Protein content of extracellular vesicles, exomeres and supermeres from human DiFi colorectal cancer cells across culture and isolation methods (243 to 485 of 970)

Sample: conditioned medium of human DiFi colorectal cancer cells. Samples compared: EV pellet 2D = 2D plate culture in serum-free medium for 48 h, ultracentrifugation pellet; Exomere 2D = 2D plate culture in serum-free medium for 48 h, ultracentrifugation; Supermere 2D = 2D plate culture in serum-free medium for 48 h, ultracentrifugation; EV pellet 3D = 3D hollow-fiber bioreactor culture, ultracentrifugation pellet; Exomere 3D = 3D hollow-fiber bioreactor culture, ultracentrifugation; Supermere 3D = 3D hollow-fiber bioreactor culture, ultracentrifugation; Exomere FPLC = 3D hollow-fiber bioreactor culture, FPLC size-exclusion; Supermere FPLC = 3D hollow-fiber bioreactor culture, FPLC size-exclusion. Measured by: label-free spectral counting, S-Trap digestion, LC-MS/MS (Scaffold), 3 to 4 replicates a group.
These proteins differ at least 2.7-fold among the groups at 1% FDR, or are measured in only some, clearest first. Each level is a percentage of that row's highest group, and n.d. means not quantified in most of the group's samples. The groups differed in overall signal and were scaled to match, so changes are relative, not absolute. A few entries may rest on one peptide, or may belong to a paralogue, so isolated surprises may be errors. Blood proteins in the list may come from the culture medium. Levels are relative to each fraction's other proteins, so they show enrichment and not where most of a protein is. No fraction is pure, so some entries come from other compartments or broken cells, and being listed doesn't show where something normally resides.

gene	accession	name	EV pellet 2D	Exomere 2D	Supermere 2D	EV pellet 3D	Exomere 3D	Supermere 3D	Exomere FPLC	Supermere FPLC
XRCC6	P12956	X-ray repair cross-complementing protein 6	39	56	34	37	74	23	100	14
DPP4	P27487	Dipeptidyl peptidase 4	76	6	n.d.	24	100	48	8	66
RPS11	P62280	Small ribosomal subunit protein uS17	100	32	5	56	6	n.d.	28	n.d.
DDX17	Q92841	Probable ATP-dependent RNA helicase DDX17	100	41	25	50	5	n.d.	12	n.d.
TRIM28	Q13263	Transcription intermediary factor 1-beta	100	51	6	46	16	n.d.	41	n.d.
PRKCSH	P14314	Glucosidase 2 subunit beta	n.d.	6	31	26	14	100	24	68
PEPD	P12955	Xaa-Pro dipeptidase	n.d.	24	38	23	57	63	5	100
DDAH1	O94760	N(G),N(G)-dimethylarginine dimethylaminohydrolase 1	5	n.d.	52	8	n.d.	54	n.d.	100
YWHAB	P31946	14-3-3 protein beta/alpha	17	17	35	22	19	50	12	100
RPS15A	P62244	Small ribosomal subunit protein uS8	100	37	13	84	26	9	56	8
NDRG1	Q92597	Protein NDRG1	5	4	8	100	47	40	45	23
RNH1	P13489	Ribonuclease inhibitor	6	60	100	85	41	52	15	42
TSN	Q15631	Translin	8	66	32	24	100	51	22	88
NAXE	Q8NCW5	NAD(P)H-hydrate epimerase	n.d.	5	33	8	6	61	n.d.	100
KARS1	Q15046	Lysine--tRNA ligase	39	74	100	52	52	15	41	12
SLC1A5	Q15758	Neutral amino acid transporter B(0)	100	10	n.d.	50	5	n.d.	64	n.d.
EGFR	P00533	Epidermal growth factor receptor	100	10	9	32	14	22	34	24
TALDO1	P37837	Transaldolase	14	13	35	25	32	78	19	100
PLS3	P13797	Plastin-3	10	15	50	29	49	100	15	97
SOD2	P04179	Superoxide dismutase [Mn], mitochondrial	n.d.	7	14	15	39	65	9	100
THOC2	Q8NI27	THO complex subunit 2	100	56	11	24	5	n.d.	n.d.	n.d.
ENO2	P09104	Gamma-enolase	n.d.	9	16	19	24	84	n.d.	100
ESD	P10768	S-formylglutathione hydrolase	68	32	44	95	56	20	100	11
GOLGB1	Q14789	Golgin subfamily B member 1	n.d.	n.d.	2	n.d.	n.d.	6	100	n.d.
AP1B1	Q10567	AP-1 complex subunit beta-1	59	100	65	59	46	5	29	21
DAG1	Q14118	Dystroglycan 1	17	5	72	11	5	94	100	55
ACTB	P60709	Actin, cytoplasmic 1	100	37	13	60	29	22	52	11
BROX	Q5VW32	BRO1 domain-containing protein BROX	100	5	26	29	n.d.	11	9	16
MINPP1	Q9UNW1	Multiple inositol polyphosphate phosphatase 1	n.d.	12	91	7	39	55	n.d.	100
PRMT1	Q99873	Protein arginine N-methyltransferase 1	100	58	35	42	49	10	53	13
EIF4A1	P60842	Eukaryotic initiation factor 4A-I	86	29	17	100	56	17	91	13
NUCB1	Q02818	Nucleobindin-1	7	23	100	24	5	11	n.d.	21
GRB2	P62993	Growth factor receptor-bound protein 2	100	n.d.	3	23	n.d.	n.d.	22	5
STAG2	Q8N3U4	Cohesin subunit SA-2	6	100	95	23	37	n.d.	n.d.	5
THOC5	Q13769	THO complex subunit 5	100	55	6	14	n.d.	n.d.	n.d.	n.d.
LSR	Q86X29	Lipolysis-stimulated lipoprotein receptor	100	12	20	42	n.d.	7	39	7
BUB3	O43684	Mitotic checkpoint protein BUB3	100	52	28	32	7	7	29	10
ATP6V1A	P38606	V-type proton ATPase catalytic subunit A	39	52	29	100	49	22	61	10
ACY1	Q03154	Aminoacylase-1	22	26	45	28	42	81	8	100
APEH	P13798	Acylamino-acid-releasing enzyme	13	64	13	28	100	27	23	42
CCT7	Q99832	T-complex protein 1 subunit eta	54	53	54	100	32	12	85	n.d.
EIF4G1	Q04637	Eukaryotic translation initiation factor 4 gamma 1	9	11	40	32	40	58	7	100
GSTP1	P09211	Glutathione S-transferase P	18	15	55	21	11	62	16	100
HSPG2	P98160	Basement membrane-specific heparan sulfate proteoglycan core protein	27	36	6	14	43	25	100	4
CTSD	P07339	Cathepsin D	8	16	41	13	26	67	27	100
SND1	Q7KZF4	Staphylococcal nuclease domain-containing protein 1	100	93	96	42	60	36	7	19
GPC4	O75487	Glypican-4	n.d.	n.d.	n.d.	3	13	37	100	n.d.
KPNB1	Q14974	Importin subunit beta-1	54	100	57	62	63	35	39	5
BCAM	P50895	Basal cell adhesion molecule	9	13	68	n.d.	9	76	100	31
RRM2	P31350	Ribonucleoside-diphosphate reductase subunit M2	9	8	58	11	40	80	n.d.	100
PLBD1	Q6P4A8	Phospholipase B-like 1	31	55	22	25	83	71	9	100
ARHGEF1	Q92888	Rho guanine nucleotide exchange factor 1	100	30	6	63	26	n.d.	48	8
AIFM1	O95831	Apoptosis-inducing factor 1, mitochondrial	n.d.	7	41	18	22	83	6	100
SEPTIN7	Q16181	Septin-7	100	96	54	67	64	43	34	6
AP1M2	Q9Y6Q5	AP-1 complex subunit mu-2	18	100	70	51	48	8	14	11
CAPRIN1	Q14444	Caprin-1	3	20	38	16	43	65	100	36
B4GALT1	P15291	Beta-1,4-galactosyltransferase 1	18	7	50	35	17	86	n.d.	100
APRT	P07741	Adenine phosphoribosyltransferase	95	22	n.d.	86	21	13	100	13
ANP32B	Q92688	Acidic leucine-rich nuclear phosphoprotein 32 family member B	n.d.	n.d.	31	17	8	77	33	100
RPL7	P18124	Large ribosomal subunit protein uL30	67	5	n.d.	100	5	n.d.	47	n.d.
ARHGDIA	P52565	Rho GDP-dissociation inhibitor 1	20	n.d.	43	24	10	45	7	100
GRWD1	Q9BQ67	Glutamate-rich WD repeat-containing protein 1	100	34	6	16	n.d.	n.d.	n.d.	n.d.
SMOC1	Q9H4F8	SPARC-related modular calcium-binding protein 1	10	74	100	19	70	47	30	22
H3-3A	P84243	Histone H3.3	30	31	7	31	30	11	100	15
EXT2	Q93063	Exostosin-2	4	100	57	n.d.	37	8	12	11
RECQL	P46063	ATP-dependent DNA helicase Q1	100	30	5	31	n.d.	n.d.	n.d.	n.d.
PRPF19	Q9UMS4	Pre-mRNA-processing factor 19	100	87	50	33	6	n.d.	13	n.d.
DNM2	P50570	Dynamin-2	74	9	4	100	10	n.d.	47	n.d.
PTGFRN	Q9P2B2	Prostaglandin F2 receptor negative regulator	100	7	n.d.	25	2	n.d.	18	n.d.
GDI1	P31150	Rab GDP dissociation inhibitor alpha	n.d.	n.d.	35	17	22	83	n.d.	100
CCT2	P78371	T-complex protein 1 subunit beta	80	65	53	100	30	15	47	n.d.
SEPHS1	P49903	Selenide, water dikinase 1	n.d.	11	48	16	63	87	13	100
PSMC6	P62333	26S proteasome regulatory subunit 10B	100	52	7	73	30	n.d.	74	n.d.
SSB	P05455	Lupus La protein	37	48	100	13	69	70	8	97
NANS	Q9NR45	N-acetylneuraminate-9-phosphate synthase	100	30	31	15	9	83	n.d.	89
MYO1B	O43795	Unconventional myosin-Ib	100	5	n.d.	51	5	n.d.	9	n.d.
FUCA1	P04066	Tissue alpha-L-fucosidase	n.d.	27	39	9	39	70	n.d.	100
LNPEP	Q9UIQ6	Leucyl-cystinyl aminopeptidase	13	43	9	5	100	18	n.d.	41
AOC1	P19801	Diamine oxidase [copper-containing]	23	54	28	16	41	34	100	11
PRSS8	Q16651	Prostasin	17	8	34	8	18	86	n.d.	100
ERP29	P30040	Endoplasmic reticulum resident protein 29	n.d.	6	75	16	13	69	n.d.	100
TPM3	P06753	Tropomyosin alpha-3 chain	6	6	20	12	11	54	100	24
FRAS1	Q86XX4	Extracellular matrix organizing protein FRAS1	9	100	25	2	20	2	29	n.d.
QPCT	Q16769	Glutaminyl-peptide cyclotransferase	30	59	100	10	8	22	n.d.	n.d.
SART3	Q15020	Spliceosome associated factor 3, U4/U6 recycling protein	9	100	83	15	44	n.d.	14	n.d.
ALCAM	Q13740	CD166 antigen	n.d.	n.d.	28	14	7	100	28	68
BLMH	Q13867	Bleomycin hydrolase	n.d.	40	10	14	100	19	n.d.	53
MDH1	P40925	Malate dehydrogenase, cytoplasmic	n.d.	13	29	15	33	76	n.d.	100
RRBP1	Q9P2E9	Ribosome-binding protein 1	n.d.	4	15	34	38	59	100	8
PSMB10	P40306	Proteasome subunit beta type-10	7	35	n.d.	23	88	n.d.	100	7
MYO6	Q9UM54	Unconventional myosin-VI	100	57	7	54	n.d.	n.d.	7	n.d.
PSMC3	P17980	26S proteasome regulatory subunit 6A	100	45	16	76	18	4	30	n.d.
ANP32A	P39687	Acidic leucine-rich nuclear phosphoprotein 32 family member A	n.d.	n.d.	28	14	9	54	7	100
USP5	P45974	Ubiquitin carboxyl-terminal hydrolase 5	84	100	67	46	44	26	n.d.	8
PSMB8	P28062	Proteasome subunit beta type-8	9	48	n.d.	24	86	9	100	17
PFN1	P07737	Profilin-1	55	19	65	46	9	59	66	100
H2AC11	P0C0S8	Histone H2A type 1	47	48	21	37	48	23	100	18
RARS1	P54136	Arginine--tRNA ligase, cytoplasmic	83	94	43	100	57	11	60	14
USP9X	Q93008	Ubiquitin carboxyl-terminal hydrolase 9X	100	47	n.d.	74	2	n.d.	23	n.d.
CNP	P09543	2',3'-cyclic-nucleotide 3'-phosphodiesterase	100	5	4	19	n.d.	n.d.	n.d.	n.d.
CDCP1	Q9H5V8	CUB domain-containing protein 1	100	5	8	37	5	21	n.d.	25
GFUS	Q13630	GDP-L-fucose synthase	100	41	36	8	10	76	n.d.	73
NAA25	Q14CX7	N-alpha-acetyltransferase 25, NatB auxiliary subunit	n.d.	86	100	10	36	19	10	9
NONO	Q15233	Non-POU domain-containing octamer-binding protein	100	35	35	7	8	8	13	n.d.
HK2	P52789	Hexokinase-2	86	90	53	100	32	11	31	8
APEX1	P27695	DNA repair nuclease/redox regulator APEX1	24	45	100	15	34	66	10	92
DPP9	Q86TI2	Dipeptidyl peptidase 9	33	100	83	16	23	n.d.	n.d.	7
RPS5	P46782	Small ribosomal subunit protein uS7	100	37	19	91	43	26	77	8
RPIA	P49247	Ribose-5-phosphate isomerase	14	69	51	43	76	67	55	100
PDIA4	P13667	Protein disulfide-isomerase A4	n.d.	16	30	17	37	96	16	100
PTPA	Q15257	Serine/threonine-protein phosphatase 2A activator	n.d.	n.d.	70	7	n.d.	52	n.d.	100
SEPTIN11	Q9NVA2	Septin-11	68	100	74	32	29	28	26	7
NUDC	Q9Y266	Nuclear migration protein nudC	7	18	45	17	27	100	14	71
IDH2	P48735	Isocitrate dehydrogenase [NADP], mitochondrial	68	23	5	91	39	n.d.	100	n.d.
ABCE1	P61221	ATP-binding cassette sub-family E member 1	100	35	8	83	5	n.d.	26	n.d.
GLG1	Q92896	Golgi apparatus protein 1	46	100	96	14	11	11	28	15
CAND1	Q86VP6	Cullin-associated NEDD8-dissociated protein 1	42	95	62	100	69	35	74	14
NRP2	O60462	Neuropilin-2	4	52	100	n.d.	4	12	n.d.	6
TSG101	Q99816	Tumor susceptibility gene 101 protein	100	n.d.	n.d.	19	n.d.	n.d.	n.d.	5
NIPSNAP3A	Q9UFN0	Protein NipSnap homolog 3A	n.d.	30	11	30	100	50	36	72
CTSA	P10619	Lysosomal protective protein	17	52	60	26	70	84	33	100
SFN	P31947	14-3-3 protein sigma	39	38	86	51	43	93	15	100
EHD1	Q9H4M9	EH domain-containing protein 1	100	13	n.d.	42	7	n.d.	12	n.d.
MGAT5	Q09328	Alpha-1,6-mannosylglycoprotein 6-beta-N-acetylglucosaminyltransferase A	12	92	100	12	36	61	8	43
PLBD2	Q8NHP8	Putative phospholipase B-like 2	n.d.	8	34	10	37	79	n.d.	100
PSME1	Q06323	Proteasome activator complex subunit 1	9	18	55	29	29	83	12	100
ALDH1B1	P30837	Aldehyde dehydrogenase X, mitochondrial	100	44	11	72	7	n.d.	29	n.d.
PSMB5	P28074	Proteasome subunit beta type-5	17	49	n.d.	30	82	9	100	17
STRAP	Q9Y3F4	Serine-threonine kinase receptor-associated protein	100	76	21	46	6	19	25	6
DIP2B	Q9P265	Disco-interacting protein 2 homolog B	100	n.d.	n.d.	2	n.d.	n.d.	n.d.	n.d.
ALAD	P13716	Delta-aminolevulinic acid dehydratase	n.d.	24	8	24	100	50	11	87
EPHA2	P29317	Ephrin type-A receptor 2	100	3	14	n.d.	n.d.	8	n.d.	19
ADGRE5	P48960	Adhesion G protein-coupled receptor E5	100	n.d.	n.d.	35	n.d.	n.d.	8	5
ADK	P55263	Adenosine kinase	100	58	23	71	7	n.d.	26	n.d.
SGSH	P51688	N-sulphoglucosamine sulphohydrolase	n.d.	40	44	6	92	94	n.d.	100
ACOT9	Q9Y305	Acyl-coenzyme A thioesterase 9, mitochondrial	n.d.	n.d.	n.d.	6	100	20	n.d.	78
SF3A3	Q12874	Splicing factor 3A subunit 3	72	86	100	n.d.	40	47	45	9
NBEAL2	Q6ZNJ1	Neurobeachin-like protein 2	100	8	n.d.	78	9	n.d.	22	n.d.
PSMC5	P62195	26S proteasome regulatory subunit 8	100	46	n.d.	59	13	n.d.	61	n.d.
CTSZ	Q9UBR2	Cathepsin Z	n.d.	55	99	16	27	84	n.d.	100
NMT1	P30419	Glycylpeptide N-tetradecanoyltransferase 1	100	13	21	7	14	8	n.d.	n.d.
GAA	P10253	Lysosomal alpha-glucosidase	7	20	26	95	90	89	100	59
PGM3	O95394	Phosphoacetylglucosamine mutase	28	43	46	100	55	28	63	13
SEC23B	Q15437	Protein transport protein Sec23B	37	100	70	47	54	8	26	28
PARK7	Q99497	Parkinson disease protein 7	4	8	68	27	n.d.	100	n.d.	89
YWHAH	Q04917	14-3-3 protein eta	43	45	63	46	44	95	17	100
GCLC	P48506	Glutamate--cysteine ligase catalytic subunit	n.d.	76	82	15	82	73	n.d.	100
AGRN	O00468	Agrin	19	28	15	13	33	38	100	15
SERPINH1	P50454	Serpin H1	27	41	64	100	75	14	84	12
PSMD1	Q99460	26S proteasome non-ATPase regulatory subunit 1	100	52	12	62	31	n.d.	33	n.d.
GOT1	P17174	Aspartate aminotransferase, cytoplasmic	n.d.	35	42	31	63	92	5	100
GDA	Q9Y2T3	Guanine deaminase	n.d.	28	51	11	75	98	n.d.	100
ANXA2	P07355	Annexin A2	100	13	76	85	n.d.	50	14	49
PCCB	P05166	Propionyl-CoA carboxylase beta chain, mitochondrial	n.d.	7	n.d.	49	100	n.d.	94	n.d.
FLNB	O75369	Filamin-B	19	43	51	29	46	67	100	51
PSMD2	Q13200	26S proteasome non-ATPase regulatory subunit 2	100	78	27	71	61	23	70	22
PTBP1	P26599	Polypyrimidine tract-binding protein 1	43	18	92	22	20	41	11	100
GSR	P00390	Glutathione reductase, mitochondrial	n.d.	27	35	28	83	91	28	100
ACO2	Q99798	Aconitate hydratase, mitochondrial	n.d.	7	6	92	94	100	53	41
XPO1	O14980	Exportin-1	100	90	62	89	60	24	60	14
TXNRD1	Q16881	Thioredoxin reductase 1, cytoplasmic	n.d.	45	41	24	84	95	21	100
CTSS	P25774	Cathepsin S	n.d.	45	100	n.d.	13	66	n.d.	81
CEMIP	Q8WUJ3	Cell migration-inducing and hyaluronan-binding protein	100	40	9	n.d.	n.d.	n.d.	n.d.	n.d.
SERPINB1	P30740	Leukocyte elastase inhibitor	11	36	63	19	37	64	32	100
CASK	O14936	Peripheral plasma membrane protein CASK	100	42	52	43	7	n.d.	15	7
B4GAT1	O43505	Beta-1,4-glucuronyltransferase 1	n.d.	7	100	n.d.	n.d.	33	n.d.	54
DNAJB11	Q9UBS4	DnaJ homolog subfamily B member 11	100	84	92	8	n.d.	n.d.	n.d.	n.d.
ST13	P50502	Hsc70-interacting protein	13	8	48	44	60	100	50	51
ADAM10	O14672	Disintegrin and metalloproteinase domain-containing protein 10	100	17	14	18	n.d.	n.d.	7	6
PDXK	O00764	Pyridoxal kinase	78	40	53	37	23	47	13	100
CTPS2	Q9NRF8	CTP synthase 2	61	41	9	100	26	n.d.	42	n.d.
RPL17	P18621	Large ribosomal subunit protein uL22	69	21	12	100	8	n.d.	41	n.d.
XPOT	O43592	Exportin-T	100	83	7	93	9	n.d.	16	n.d.
IDE	P14735	Insulin-degrading enzyme	28	100	88	15	71	47	n.d.	78
TOP2B	Q02880	DNA topoisomerase 2-beta	100	82	n.d.	7	n.d.	n.d.	n.d.	n.d.
FH	P07954	Fumarate hydratase, mitochondrial	n.d.	28	21	20	84	61	n.d.	100
PPP1R7	Q15435	Protein phosphatase 1 regulatory subunit 7	59	25	41	11	30	73	n.d.	100
C1QBP	Q07021	Complement component 1 Q subcomponent-binding protein, mitochondrial	n.d.	19	29	20	44	63	6	100
TRYP	TRYP		16	13	10	11	13	11	100	12
CSTB	P04080	Cystatin-B	n.d.	14	21	27	63	48	52	100
TMF1	P82094	TATA element modulatory factor	n.d.	n.d.	6	n.d.	n.d.	9	100	n.d.
COPA	P53621	Coatomer subunit alpha	100	35	23	82	12	20	43	22
RNASE1	P07998	Ribonuclease pancreatic	12	57	100	13	10	28	n.d.	45
IFI30	P13284	Gamma-interferon-inducible lysosomal thiol reductase	n.d.	17	48	11	10	58	n.d.	100
GLUL	P15104	Glutamine synthetase	9	21	n.d.	32	100	9	20	41
SEMA5A	Q13591	Semaphorin-5A	n.d.	96	55	n.d.	52	7	100	n.d.
PROM1	O43490	Prominin-1	100	5	n.d.	38	n.d.	n.d.	26	n.d.
FERMT1	Q9BQL6	Fermitin family homolog 1	100	12	n.d.	35	10	n.d.	7	n.d.
UGDH	O60701	UDP-glucose 6-dehydrogenase	62	40	32	100	55	36	79	13
GPA33	Q99795	Cell surface A33 antigen	100	13	6	27	n.d.	n.d.	19	n.d.
COMT	P21964	Catechol O-methyltransferase	100	47	34	72	21	22	53	10
SMC3	Q9UQE7	Structural maintenance of chromosomes protein 3	74	100	49	13	n.d.	n.d.	n.d.	n.d.
NT5E	P21589	5'-nucleotidase	100	4	n.d.	23	n.d.	n.d.	10	n.d.
CYCS	P99999	Cytochrome c	n.d.	n.d.	13	8	n.d.	39	n.d.	100
QPRT	Q15274	Nicotinate-nucleotide pyrophosphorylase [carboxylating]	8	55	23	48	89	71	32	100
ARSA	P15289	Arylsulfatase A	n.d.	19	33	11	54	74	n.d.	100
TUBB4B	P68371	Tubulin beta-4B chain	97	50	24	100	48	37	98	12
ACTC1	P68032	Actin, alpha cardiac muscle 1	100	59	19	70	39	35	60	16
RAB7A	P51149	Ras-related protein Rab-7a	100	60	19	44	6	n.d.	10	n.d.
NLN	Q9BYT8	Neurolysin, mitochondrial	n.d.	n.d.	14	n.d.	13	70	n.d.	100
GLA	P06280	Alpha-galactosidase A	91	100	88	n.d.	14	29	n.d.	38
TFRC	P02786	Transferrin receptor protein 1	72	100	96	15	32	22	n.d.	33
RPS9	P46781	Small ribosomal subunit protein uS4	100	33	10	85	37	n.d.	74	n.d.
LGALS4	P56470	Galectin-4	82	48	68	43	20	71	32	100
PLS1	Q14651	Plastin-1	12	39	79	47	52	100	25	87
DKC1	O60832	H/ACA ribonucleoprotein complex subunit DKC1	100	30	21	31	n.d.	n.d.	n.d.	9
PM20D2	Q8IYS1	Xaa-Arg dipeptidase	100	16	7	16	18	28	n.d.	40
APLP2	Q06481	Amyloid beta precursor like protein 2	n.d.	12	21	13	20	61	100	26
DDX3X	O00571	ATP-dependent RNA helicase DDX3X	100	24	14	79	10	n.d.	11	n.d.
SLC29A1	Q99808	Equilibrative nucleoside transporter 1	100	8	n.d.	38	9	n.d.	29	n.d.
PLTP	P55058	Phospholipid transfer protein	n.d.	15	39	22	54	76	12	100
FARSB	Q9NSD9	Phenylalanine--tRNA ligase beta subunit	100	52	5	59	10	n.d.	28	n.d.
NUDT5	Q9UKK9	ADP-sugar pyrophosphatase	n.d.	9	100	69	20	66	29	84
IST1	P53990	IST1 homolog	100	n.d.	4	20	n.d.	n.d.	8	11
CLDN3	O15551	Claudin-3	100	8	n.d.	51	10	n.d.	62	n.d.
CHID1	Q9BWS9	Chitinase domain-containing protein 1	13	18	100	9	n.d.	n.d.	n.d.	n.d.
VPS4B	O75351	Vacuolar protein sorting-associated protein 4B	100	n.d.	n.d.	36	7	n.d.	12	n.d.
MTA2	O94776	Metastasis-associated protein MTA2	100	39	6	13	22	n.d.	n.d.	10
EIF4G2	P78344	Eukaryotic translation initiation factor 4 gamma 2	10	n.d.	21	8	n.d.	38	n.d.	100
PRDX6	P30041	Peroxiredoxin-6	38	25	47	34	27	46	14	100
IMPDH2	P12268	Inosine-5'-monophosphate dehydrogenase 2	100	65	23	87	10	n.d.	14	n.d.
HNRNPUL1	Q9BUJ2	Heterogeneous nuclear ribonucleoprotein U-like protein 1	100	17	7	8	10	29	n.d.	18
HSPE1	P61604	10 kDa heat shock protein, mitochondrial	n.d.	6	23	25	26	76	n.d.	100
HK1	P19367	Hexokinase-1	7	84	100	43	95	57	23	40
DDR1	Q08345	Epithelial discoidin domain-containing receptor 1	31	14	91	n.d.	6	75	n.d.	100
RPL15	P61313	Large ribosomal subunit protein eL15	83	8	n.d.	100	9	n.d.	60	n.d.
NAT10	Q9H0A0	RNA cytidine acetyltransferase	100	8	n.d.	39	n.d.	n.d.	n.d.	n.d.
GNPDA1	P46926	Glucosamine-6-phosphate deaminase 1	n.d.	45	32	17	99	83	n.d.	100
SMC4	Q9NTJ3	Structural maintenance of chromosomes protein 4	100	38	n.d.	n.d.	12	n.d.	15	8
DNAJC3	Q13217	DnaJ homolog subfamily C member 3	60	49	100	5	n.d.	n.d.	n.d.	n.d.
FAH	P16930	Fumarylacetoacetase	n.d.	8	26	8	62	77	n.d.	100
NPEPPS	P55786	Puromycin-sensitive aminopeptidase	30	36	40	36	68	97	28	100
GALNT6	Q8NCL4	Polypeptide N-acetylgalactosaminyltransferase 6	14	28	77	14	23	73	n.d.	100
ETF1	P62495	Eukaryotic peptide chain release factor subunit 1	32	9	100	26	10	10	n.d.	27
GMPS	P49915	GMP synthase [glutamine-hydrolyzing]	100	59	28	60	8	n.d.	20	n.d.
GYS1	P13807	Glycogen [starch] synthase, muscle	85	8	n.d.	100	14	n.d.	79	n.d.
CSE1L	P55060	Exportin-2	100	91	58	90	54	14	47	13
MAN2B1	O00754	Lysosomal alpha-mannosidase	n.d.	43	11	17	100	59	13	96
IPO5	O00410	Importin-5	39	100	63	56	49	18	42	9
SEC23A	Q15436	Protein transport protein Sec23A	19	100	49	35	45	9	15	19
GSS	P48637	Glutathione synthetase	n.d.	22	31	21	39	83	n.d.	100
EIF6	P56537	Eukaryotic translation initiation factor 6	100	76	89	36	18	27	17	11
GGCT	O75223	Gamma-glutamylcyclotransferase	n.d.	n.d.	56	10	n.d.	48	n.d.	100